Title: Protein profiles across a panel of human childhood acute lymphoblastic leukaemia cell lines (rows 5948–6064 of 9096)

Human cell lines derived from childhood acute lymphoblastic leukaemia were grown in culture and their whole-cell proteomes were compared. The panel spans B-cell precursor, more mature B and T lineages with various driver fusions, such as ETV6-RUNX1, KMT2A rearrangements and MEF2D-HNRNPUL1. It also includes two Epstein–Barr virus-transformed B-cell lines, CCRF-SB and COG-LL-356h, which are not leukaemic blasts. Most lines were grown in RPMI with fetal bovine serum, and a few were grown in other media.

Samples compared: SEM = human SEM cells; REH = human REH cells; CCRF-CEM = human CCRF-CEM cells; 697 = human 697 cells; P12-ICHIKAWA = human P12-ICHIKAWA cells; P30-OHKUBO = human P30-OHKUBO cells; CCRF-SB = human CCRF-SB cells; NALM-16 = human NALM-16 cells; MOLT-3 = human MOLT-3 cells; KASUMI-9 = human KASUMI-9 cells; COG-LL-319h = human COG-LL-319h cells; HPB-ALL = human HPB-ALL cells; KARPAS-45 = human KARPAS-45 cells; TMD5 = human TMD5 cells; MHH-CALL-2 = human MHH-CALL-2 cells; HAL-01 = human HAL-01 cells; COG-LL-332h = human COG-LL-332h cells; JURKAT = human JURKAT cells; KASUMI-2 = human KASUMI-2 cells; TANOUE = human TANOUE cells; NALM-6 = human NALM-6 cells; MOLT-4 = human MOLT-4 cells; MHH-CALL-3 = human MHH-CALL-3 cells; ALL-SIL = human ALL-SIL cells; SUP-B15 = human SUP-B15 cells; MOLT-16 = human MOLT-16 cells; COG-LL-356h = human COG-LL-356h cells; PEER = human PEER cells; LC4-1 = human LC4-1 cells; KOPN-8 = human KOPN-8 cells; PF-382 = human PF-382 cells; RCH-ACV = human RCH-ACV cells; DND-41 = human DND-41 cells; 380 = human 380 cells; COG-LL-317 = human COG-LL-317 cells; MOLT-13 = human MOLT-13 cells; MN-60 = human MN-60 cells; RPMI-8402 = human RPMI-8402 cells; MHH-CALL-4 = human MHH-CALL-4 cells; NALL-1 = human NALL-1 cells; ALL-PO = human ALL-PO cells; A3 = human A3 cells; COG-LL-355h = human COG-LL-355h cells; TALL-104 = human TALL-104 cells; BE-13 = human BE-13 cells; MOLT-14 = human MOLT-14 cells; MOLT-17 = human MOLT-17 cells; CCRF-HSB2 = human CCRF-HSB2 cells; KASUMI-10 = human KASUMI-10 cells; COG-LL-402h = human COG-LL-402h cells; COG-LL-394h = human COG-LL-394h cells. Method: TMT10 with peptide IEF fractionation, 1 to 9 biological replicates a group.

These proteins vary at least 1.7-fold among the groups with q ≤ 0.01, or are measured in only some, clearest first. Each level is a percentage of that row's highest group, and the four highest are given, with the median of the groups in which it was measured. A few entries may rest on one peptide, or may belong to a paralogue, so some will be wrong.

gene	protein	levels
EYA4	EYA transcriptional coactivator and phosphatase 4	697 (100), ALL-PO (11), MHH-CALL-4 (7), DND-41 (7), median of 9 (7)
SHMT2	Serine hydroxymethyltransferase, mitochondrial	TANOUE (100), SUP-B15 (87), TALL-104 (82), LC4-1 (82), median of 51 (63)
SLC25A14	solute carrier family 25 member 14	KASUMI-10 (100), LC4-1 (89), KASUMI-9 (76), A3 (70), median of 51 (54)
MARK2	microtubule affinity regulating kinase 2	TALL-104 (100), CCRF-HSB2 (60), P12-ICHIKAWA (56), COG-LL-355h (56), median of 45 (46)
RIOK3	RIO kinase 3	PEER (100), REH (99), MN-60 (93), MHH-CALL-2 (91), median of 51 (64)
NCOA6	Nuclear receptor coactivator 6	RPMI-8402 (100), P12-ICHIKAWA (93), ALL-SIL (92), HPB-ALL (91), median of 51 (74)
PSIP1	PC4 and SFRS1 interacting protein 1	BE-13 (100), REH (93), PEER (87), MOLT-4 (80), median of 51 (53)
AKT1S1	Proline-rich AKT1 substrate 1	TANOUE (100), MN-60 (72), JURKAT (71), A3 (67), median of 51 (52)
GLRX3	Glutaredoxin-3	A3 (100), KASUMI-2 (99), DND-41 (98), PEER (96), median of 51 (79)
TMUB1	transmembrane and ubiquitin like domain containing 1	TANOUE (100), PEER (97), MOLT-4 (93), KASUMI-2 (80), median of 51 (63)
LRP4	Low-density lipoprotein receptor-related protein 4	COG-LL-317 (100), CCRF-CEM (62), COG-LL-402h (54), TMD5 (46), median of 39 (18)
UBXN2B	UBX domain-containing protein 2B	RCH-ACV (100), NALM-16 (96), JURKAT (88), MN-60 (87), median of 51 (67)
HBS1L	HBS1-like protein	REH (100), COG-LL-355h (72), COG-LL-394h (68), PF-382 (67), median of 51 (51)
MRPL38	Large ribosomal subunit protein mL38	MN-60 (100), MOLT-14 (94), CCRF-SB (94), COG-LL-356h (91), median of 51 (74)
NFXL1	NF-X1-type zinc finger protein NFXL1	NALL-1 (100), HPB-ALL (98), ALL-PO (87), DND-41 (86), median of 51 (60)
CD53	Leukocyte surface antigen CD53	CCRF-SB (100), COG-LL-402h (93), TALL-104 (91), MHH-CALL-2 (87), median of 51 (48)
NUDT5	ADP-sugar pyrophosphatase	TALL-104 (100), HPB-ALL (96), JURKAT (83), A3 (77), median of 51 (67)
TBL1XR1	F-box-like/WD repeat-containing protein TBL1XR1	RCH-ACV (100), 697 (92), NALL-1 (88), MN-60 (85), median of 51 (64)
TXNDC12	Thioredoxin domain-containing protein 12	KOPN-8 (100), P30-OHKUBO (92), DND-41 (91), SUP-B15 (89), median of 51 (58)
FBXL8	F-box/LRR-repeat protein 8	TALL-104 (100), COG-LL-394h (59), CCRF-SB (57), MHH-CALL-4 (55), median of 51 (33)
MEX3B	RNA-binding protein MEX3B	COG-LL-332h (100), RCH-ACV (88), JURKAT (85), MOLT-4 (83), median of 51 (52)
SCGB1D1	Secretoglobin family 1D member 1	DND-41 (100), 380 (17), TANOUE (15), HAL-01 (11), median of 7 (11)
ZNF892	Zinc finger protein 892	PF-382 (100), KASUMI-9 (95), HPB-ALL (90), REH (89), median of 48 (61)
CEP162	Centrosomal protein of 162 kDa	COG-LL-319h (100), HAL-01 (97), 380 (93), COG-LL-402h (92), median of 51 (72)
HM13	Signal peptide peptidase	ALL-PO (100), ALL-SIL (95), DND-41 (85), CCRF-CEM (81), median of 51 (61)
COMMD4	COMM domain-containing protein 4	TALL-104 (100), A3 (94), CCRF-SB (86), COG-LL-356h (84), median of 51 (64)
MBTPS1	Membrane-bound transcription factor site-1 protease	COG-LL-317 (100), P12-ICHIKAWA (89), MOLT-3 (85), COG-LL-332h (82), median of 51 (59)
SH3KBP1	SH3 domain-containing kinase-binding protein 1	COG-LL-394h (100), COG-LL-356h (77), SUP-B15 (73), HPB-ALL (72), median of 51 (48)
PDSS1	All trans-polyprenyl-diphosphate synthase PDSS1	MOLT-4 (100), A3 (87), TANOUE (85), JURKAT (85), median of 51 (42)
PPIL3	Peptidyl-prolyl cis-trans isomerase-like 3	MHH-CALL-2 (100), HPB-ALL (96), CCRF-HSB2 (91), TALL-104 (87), median of 51 (64)
SELENOF	selenoprotein F	COG-LL-394h (100), COG-LL-355h (92), TALL-104 (85), MHH-CALL-4 (80), median of 51 (49)
FARS2	Phenylalanine--tRNA ligase, mitochondrial	BE-13 (100), PEER (98), A3 (98), KASUMI-10 (95), median of 51 (72)
TRIB3	Tribbles homolog 3	NALL-1 (100), HAL-01 (75), TANOUE (75), NALM-6 (68), median of 46 (35)
SP140L	SP140 nuclear body protein like	TALL-104 (100), COG-LL-355h (67), COG-LL-394h (67), DND-41 (65), median of 51 (54)
HP1BP3	Heterochromatin protein 1-binding protein 3	COG-LL-355h (100), ALL-PO (99), COG-LL-394h (97), RPMI-8402 (90), median of 51 (69)
MCM6	DNA replication licensing factor MCM6	ALL-SIL (100), COG-LL-394h (99), KARPAS-45 (98), MOLT-3 (94), median of 51 (73)
BHMT	Betaine--homocysteine S-methyltransferase 1	COG-LL-355h (100), COG-LL-394h (95), KASUMI-10 (73), COG-LL-402h (69), median of 49 (26)
RRAGC	Ras-related GTP-binding protein C	COG-LL-355h (100), COG-LL-394h (90), TALL-104 (70), MHH-CALL-4 (64), median of 51 (45)
ANKLE2	Ankyrin repeat and LEM domain-containing protein 2	NALL-1 (100), ALL-PO (96), SUP-B15 (95), JURKAT (94), median of 51 (76)
PEX16	Peroxisomal membrane protein PEX16	A3 (100), COG-LL-356h (93), MN-60 (92), JURKAT (89), median of 51 (59)
PRKAB2	5'-AMP-activated protein kinase subunit beta-2	TALL-104 (100), MN-60 (97), COG-LL-355h (94), REH (90), median of 51 (64)
BLOC1S3	Biogenesis of lysosome-related organelles complex 1 subunit 3	COG-LL-394h (100), COG-LL-355h (77), TALL-104 (70), COG-LL-402h (61), median of 51 (47)
FBRSL1	fibrosin like 1	RPMI-8402 (100), COG-LL-319h (97), COG-LL-402h (97), P30-OHKUBO (90), median of 51 (70)
NBN	Nibrin	COG-LL-356h (100), COG-LL-402h (96), CCRF-SB (95), MHH-CALL-2 (94), median of 51 (75)
POLR3A	DNA-directed RNA polymerase III subunit RPC1	TANOUE (100), ALL-PO (100), MN-60 (85), HPB-ALL (84), median of 51 (68)
LBH	LBH regulator of WNT signaling pathway	COG-LL-355h (100), TALL-104 (88), 380 (86), COG-LL-332h (82), median of 51 (63)
TMPO	Lamina-associated polypeptide 2, isoforms beta/gamma	DND-41 (100), COG-LL-394h (94), 380 (88), ALL-SIL (82), median of 51 (67)
FLVCR1	Choline/ethanolamine transporter FLVCR1	CCRF-SB (100), 697 (94), COG-LL-356h (86), TANOUE (73), median of 51 (47)
AP5Z1	AP-5 complex subunit zeta-1	NALM-16 (100), TALL-104 (96), KASUMI-10 (91), COG-LL-356h (90), median of 51 (70)
PAXIP1	PAX interacting protein 1	HPB-ALL (100), 380 (93), ALL-PO (92), KASUMI-2 (86), median of 51 (75)
OSBPL10	oxysterol binding protein like 10	MN-60 (100), KASUMI-2 (89), SUP-B15 (69), TMD5 (57), median of 40 (22)
ERP44	Endoplasmic reticulum resident protein 44	CCRF-SB (100), TALL-104 (100), MN-60 (97), TANOUE (93), median of 51 (65)
UBE2K	Ubiquitin-conjugating enzyme E2 K	NALL-1 (100), CCRF-SB (89), TANOUE (84), COG-LL-356h (80), median of 51 (67)
NELFA	Negative elongation factor A	ALL-SIL (100), NALL-1 (99), COG-LL-394h (97), TMD5 (90), median of 51 (77)
HOMEZ	Homeobox and leucine zipper protein Homez	NALM-16 (100), MOLT-14 (90), RCH-ACV (82), KASUMI-10 (76), median of 51 (62)
WDR54	WD repeat-containing protein 54	MOLT-17 (100), JURKAT (91), MOLT-14 (90), A3 (86), median of 51 (56)
NOL9	Polynucleotide 5'-hydroxyl-kinase NOL9	697 (100), MN-60 (96), KASUMI-10 (91), ALL-PO (83), median of 51 (72)
C3orf38	Uncharacterized protein C3orf38	COG-LL-402h (100), COG-LL-319h (99), MHH-CALL-3 (98), DND-41 (84), median of 51 (66)
SLC25A40	Mitochondrial glutathione transporter SLC25A40	COG-LL-394h (100), 380 (97), TMD5 (88), TALL-104 (85), median of 51 (56)
MRPL40	Large ribosomal subunit protein mL40	MN-60 (100), TANOUE (86), MHH-CALL-4 (86), COG-LL-356h (83), median of 51 (65)
ACE	Angiotensin-converting enzyme	MOLT-14 (100), NALM-16 (88), MOLT-13 (68), NALL-1 (59), median of 36 (15)
MEA1	male-enhanced antigen 1	JURKAT (100), PF-382 (96), KARPAS-45 (90), A3 (85), median of 51 (56)
CDCA4	Cell division cycle-associated protein 4	JURKAT (100), TANOUE (84), HPB-ALL (84), A3 (84), median of 51 (47)
THOC1	THO complex subunit 1	JURKAT (100), A3 (76), DND-41 (76), P12-ICHIKAWA (75), median of 51 (61)
DDX50	ATP-dependent RNA helicase DDX50	HPB-ALL (100), PEER (93), CCRF-CEM (91), MOLT-16 (88), median of 51 (77)
RTL10	Protein Bop	ALL-PO (100), MOLT-3 (89), NALL-1 (84), P12-ICHIKAWA (66), median of 51 (46)
RP9	Retinitis pigmentosa 9 protein	HPB-ALL (100), JURKAT (95), PEER (87), P12-ICHIKAWA (84), median of 51 (66)
EIF2B3	Translation initiation factor eIF2B subunit gamma	ALL-PO (100), MN-60 (93), 697 (90), MOLT-4 (86), median of 51 (71)
ABLIM2	Actin-binding LIM protein 2	TANOUE (100), KARPAS-45 (72), CCRF-HSB2 (48), MN-60 (38), median of 50 (23)
GAK	Cyclin-G-associated kinase	TALL-104 (100), COG-LL-355h (95), COG-LL-394h (95), KASUMI-10 (93), median of 51 (68)
IREB2	Iron-responsive element-binding protein 2	MOLT-14 (100), MOLT-13 (85), NALM-6 (84), MOLT-17 (77), median of 51 (48)
ZC3H11A	Zinc finger CCCH domain-containing protein 11A	P12-ICHIKAWA (100), DND-41 (95), KARPAS-45 (89), HPB-ALL (89), median of 51 (71)
SMC5	Structural maintenance of chromosomes protein 5	COG-LL-394h (100), COG-LL-355h (93), 380 (93), MHH-CALL-4 (87), median of 51 (73)
PIGV	GPI alpha-1,6-mannosyltransferase 2	MOLT-13 (100), TALL-104 (83), CCRF-SB (33), COG-LL-355h (33), median of 42 (13)
SUFU	Suppressor of fused homolog	697 (100), NALM-6 (91), REH (91), RCH-ACV (91), median of 51 (66)
PPP2CB	Serine/threonine-protein phosphatase 2A catalytic subunit beta isoform	ALL-SIL (100), KASUMI-10 (87), MOLT-14 (86), DND-41 (82), median of 51 (51)
AP3B2	adaptor related protein complex 3 subunit beta 2	A3 (100), MOLT-13 (56), MOLT-14 (48), CCRF-HSB2 (38), median of 50 (15)
TDP2	Tyrosyl-DNA phosphodiesterase 2	DND-41 (100), PEER (98), KARPAS-45 (96), LC4-1 (95), median of 51 (76)
CETN3	centrin 3	JURKAT (100), MOLT-3 (92), NALM-6 (87), HPB-ALL (86), median of 51 (62)
FBXO43	F-box only protein 43	HPB-ALL (100), MHH-CALL-3 (74), HAL-01 (61), KARPAS-45 (47), median of 20 (31)
ZNF852	Zinc finger protein 852	PEER (100), COG-LL-355h (92), P12-ICHIKAWA (88), MHH-CALL-4 (87), median of 51 (72)
CHAF1A	Chromatin assembly factor 1 subunit A	ALL-SIL (100), KARPAS-45 (99), PF-382 (94), REH (92), median of 51 (76)
GPC1	Glypican-1	REH (100), CCRF-HSB2 (63), KASUMI-10 (49), HAL-01 (44), median of 40 (24)
ZNF22	Zinc finger protein 22	COG-LL-319h (100), 380 (89), COG-LL-394h (85), COG-LL-355h (80), median of 51 (53)
MKRN2	makorin ring finger protein 2	KARPAS-45 (100), MOLT-4 (100), JURKAT (99), MHH-CALL-2 (94), median of 51 (77)
STK33	serine/threonine kinase 33	CCRF-SB (100), MOLT-14 (98), RPMI-8402 (74), HPB-ALL (71), median of 15 (32)
ZNF70	Zinc finger protein 70	COG-LL-394h (100), 380 (92), ALL-PO (91), MHH-CALL-3 (91), median of 51 (62)
PIK3IP1	Phosphoinositide-3-kinase-interacting protein 1	COG-LL-355h (100), COG-LL-317 (82), MN-60 (72), ALL-PO (50), median of 42 (21)
RNH1	Ribonuclease inhibitor	COG-LL-394h (100), BE-13 (98), KASUMI-10 (91), TALL-104 (86), median of 51 (66)
FLT3LG	Fms-related tyrosine kinase 3 ligand	TALL-104 (100), ALL-SIL (87), COG-LL-355h (26), MN-60 (26), median of 21 (16)
FZD1	Frizzled-1	COG-LL-394h (100), SUP-B15 (53), HPB-ALL (42), COG-LL-355h (38), median of 36 (24)
YLPM1	YLP motif-containing protein 1	NALM-16 (100), TANOUE (98), KASUMI-9 (95), COG-LL-402h (95), median of 51 (80)
IKBKB	Inhibitor of nuclear factor kappa-B kinase subunit beta	ALL-PO (100), KASUMI-10 (88), TALL-104 (80), ALL-SIL (76), median of 51 (52)
CARD17	caspase recruitment domain family member 17	MOLT-13 (100), TALL-104 (74), NALL-1 (48), SUP-B15 (29), median of 29 (9)
SLC39A14	Metal cation symporter ZIP14	SEM (100), 697 (95), A3 (89), COG-LL-356h (83), median of 51 (51)
HOXC4	Homeobox protein Hox-C4	KASUMI-9 (100), SEM (99), NALL-1 (92), A3 (83), median of 42 (23)
CBX7	Chromobox protein homolog 7	TALL-104 (100), CCRF-SB (88), COG-LL-356h (73), COG-LL-355h (70), median of 48 (42)
MT-ND2	NADH-ubiquinone oxidoreductase chain 2	COG-LL-402h (100), MN-60 (90), COG-LL-355h (89), MHH-CALL-4 (87), median of 51 (63)
USP7	Ubiquitin carboxyl-terminal hydrolase 7	P12-ICHIKAWA (100), TANOUE (94), ALL-SIL (90), MOLT-4 (86), median of 51 (74)
ANKS6	Ankyrin repeat and SAM domain-containing protein 6	NALM-16 (100), 697 (94), JURKAT (57), TANOUE (56), median of 44 (26)
C19orf53	Leydig cell tumor 10 kDa protein homolog	DND-41 (100), TALL-104 (94), CCRF-HSB2 (94), P12-ICHIKAWA (92), median of 51 (68)
N4BP2L2	NEDD4-binding protein 2-like 2	SEM (100), ALL-PO (79), COG-LL-394h (77), MN-60 (76), median of 51 (63)
CALD1	caldesmon 1	KASUMI-2 (100), COG-LL-402h (41), MHH-CALL-3 (40), SUP-B15 (34), median of 15 (7)
CEP55	Centrosomal protein of 55 kDa	RPMI-8402 (100), MOLT-17 (96), PEER (95), CCRF-CEM (92), median of 51 (73)
ARHGEF39	Rho guanine nucleotide exchange factor 39	COG-LL-356h (100), MHH-CALL-2 (95), KOPN-8 (87), CCRF-CEM (86), median of 51 (50)
ZNF627	Zinc finger protein 627	RPMI-8402 (100), COG-LL-402h (80), ALL-SIL (75), RCH-ACV (74), median of 51 (62)
RNF10	E3 ubiquitin-protein ligase RNF10	TANOUE (100), RPMI-8402 (86), MOLT-16 (86), MOLT-17 (85), median of 51 (55)
TAF1D	TATA box-binding protein-associated factor RNA polymerase I subunit D	MOLT-16 (100), JURKAT (89), A3 (87), SEM (86), median of 51 (58)
DNM3	dynamin 3	MOLT-17 (100), COG-LL-355h (93), TALL-104 (65), ALL-PO (63), median of 50 (38)
SGTA	Small glutamine-rich tetratricopeptide repeat-containing protein alpha	ALL-PO (100), TANOUE (87), BE-13 (86), MN-60 (82), median of 51 (66)
ZNF253	Zinc finger protein 253	697 (100), MOLT-14 (95), RCH-ACV (91), MOLT-17 (84), median of 45 (55)
SCOC	short coiled-coil protein	RPMI-8402 (100), HPB-ALL (77), COG-LL-332h (72), REH (71), median of 51 (59)
UHMK1	Serine/threonine-protein kinase Kist	ALL-PO (100), JURKAT (96), NALL-1 (90), MOLT-3 (88), median of 51 (59)
GPR183	G-protein coupled receptor 183	COG-LL-356h (100), KASUMI-10 (29), MOLT-17 (14), KOPN-8 (12), median of 8 (11)
SMC2	Structural maintenance of chromosomes protein 2	SEM (100), KARPAS-45 (97), PF-382 (96), COG-LL-317 (95), median of 51 (75)
GTF2F2	General transcription factor IIF subunit 2	TANOUE (100), ALL-PO (89), KARPAS-45 (85), A3 (83), median of 51 (72)
GTDC1	tRNA-queuosine alpha-mannosyltransferase	COG-LL-394h (100), RCH-ACV (75), NALL-1 (72), MN-60 (72), median of 46 (47)